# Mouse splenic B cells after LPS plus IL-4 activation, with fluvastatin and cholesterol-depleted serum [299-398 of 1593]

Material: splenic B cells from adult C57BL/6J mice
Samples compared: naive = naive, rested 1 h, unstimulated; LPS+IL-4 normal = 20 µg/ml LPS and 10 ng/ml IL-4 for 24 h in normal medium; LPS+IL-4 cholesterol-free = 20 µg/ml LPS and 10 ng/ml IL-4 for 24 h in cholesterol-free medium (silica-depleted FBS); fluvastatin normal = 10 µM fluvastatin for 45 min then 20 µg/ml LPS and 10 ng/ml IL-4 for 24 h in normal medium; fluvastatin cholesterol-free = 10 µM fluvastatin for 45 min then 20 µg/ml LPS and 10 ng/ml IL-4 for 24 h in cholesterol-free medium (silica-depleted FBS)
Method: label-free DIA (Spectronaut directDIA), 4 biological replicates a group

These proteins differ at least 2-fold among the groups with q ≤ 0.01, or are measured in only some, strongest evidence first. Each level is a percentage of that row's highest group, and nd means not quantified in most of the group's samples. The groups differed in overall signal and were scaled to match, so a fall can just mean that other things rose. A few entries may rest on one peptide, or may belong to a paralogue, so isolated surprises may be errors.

gene_name	naive	LPS+IL-4 normal	LPS+IL-4 cholesterol-free	fluvastatin normal	fluvastatin cholesterol-free
Ncapg2	19	93	100	56	46
Mars1	44	92	92	93	100
Atp1a1	43	74	80	84	100
Znf740	100	30	32	44	54
Dus2	18	80	100	88	55
Nsa2	27	87	100	71	94
Utp14a	42	78	93	76	100
Marcksl1	33	100	92	86	86
Rsl24d1	30	72	81	63	100
Oasl1	18	100	86	50	37
Aatf	36	79	92	78	100
Scd2	nd	16	75	100	68
Hirip3	18	91	100	81	72
Utp18	43	75	87	71	100
E2f3	10	77	88	100	57
Esf1	32	84	96	82	100
Mphosph10	39	77	90	78	100
Lap3	44	84	95	79	100
Herc6	nd	73	100	31	17
Ly9	31	65	72	75	100
Hmox1	15	90	100	78	60
Hexa	100	31	34	26	35
Stub1	39	94	100	94	97
Lars1	31	86	96	100	100
Rasa3	100	42	33	62	44
Ube2s	18	97	100	70	53
Incenp	5	100	92	66	42
Wdr44	100	88	69	90	33
Mndal	100	40	38	44	44
Eif4a1	39	100	100	96	100
Treml1	100	nd	nd	6	44
Rrp1	36	89	100	75	88
Nol11	40	80	92	72	100
Ipo7	29	96	100	88	79
Tsr1	43	94	100	85	100
Marcks	25	76	73	82	100
Mat2a	33	98	94	100	75
Tcf25	30	100	95	76	71
Polr1a	34	89	100	90	99
Eps8	19	96	91	100	35
Myl4	100	44	42	50	34
Klhl14	100	34	30	34	25
Dnaaf5	26	86	96	100	79
Fcmr	100	31	8	52	83
Ttk	nd	75	100	29	10
Armc6	26	93	90	94	100
Slfn5	100	38	12	23	12
Dus1l	19	100	95	72	55
Pwp2	38	78	89	74	100
Hook1	21	99	100	95	72
Grap	35	100	100	90	89
Sema4b	33	100	52	63	13
Rbm19	37	73	87	72	100
Pitrm1	45	85	96	80	100
Rps6ka5	100	33	30	41	35
Slbp	17	98	100	81	75
Katna1	26	93	100	75	63
Naga	100	14	28	9	30
Top2a	18	100	93	62	36
Mpp7	15	91	87	80	100
Acsl3	33	45	68	68	100
Zc3h8	25	75	100	60	85
Rasgrp2	100	38	30	66	34
Irf2bpl	100	51	47	51	34
Hvcn1	100	48	35	66	58
Ecd	26	100	98	68	65
Eprs1	46	93	100	93	95
Surf2	35	85	100	72	85
Znf318	100	34	34	45	49
Rps7	40	100	98	93	96
Niban1	nd	45	54	100	93
Fbxo22	100	41	34	42	31
Ndrg1	100	20	16	94	57
Nkrf	33	74	91	80	100
Adss1	100	38	41	44	29
Ngdn	39	76	87	75	100
Pf4	100	22	19	24	30
Stat5b	44	83	89	92	100
Ncdn	32	95	100	93	78
Hmgb2	100	45	45	46	47
Bcar3	33	100	79	85	66
Mif	26	100	58	49	32
Bank1	100	42	40	42	37
Msto1	32	90	100	69	64
H2-T23	25	80	65	86	100
Ankib1	8	17	17	100	5
Clptm1	42	79	86	80	100
G3bp1	35	100	100	88	85
Ddx21	42	74	85	73	100
Sco2	17	36	69	59	100
Pik3c2b	100	78	36	70	26
Larp4b	38	90	96	99	100
Ddx10	39	76	90	79	100
Tmem59	nd	15	18	68	100
Tspyl1	29	75	100	60	70
Phf1	100	22	39	50	46
Thbs1	100	17	13	23	20
Stau2	15	89	100	59	64
Eif3e	44	100	100	89	87
Smarcad1	32	100	95	95	77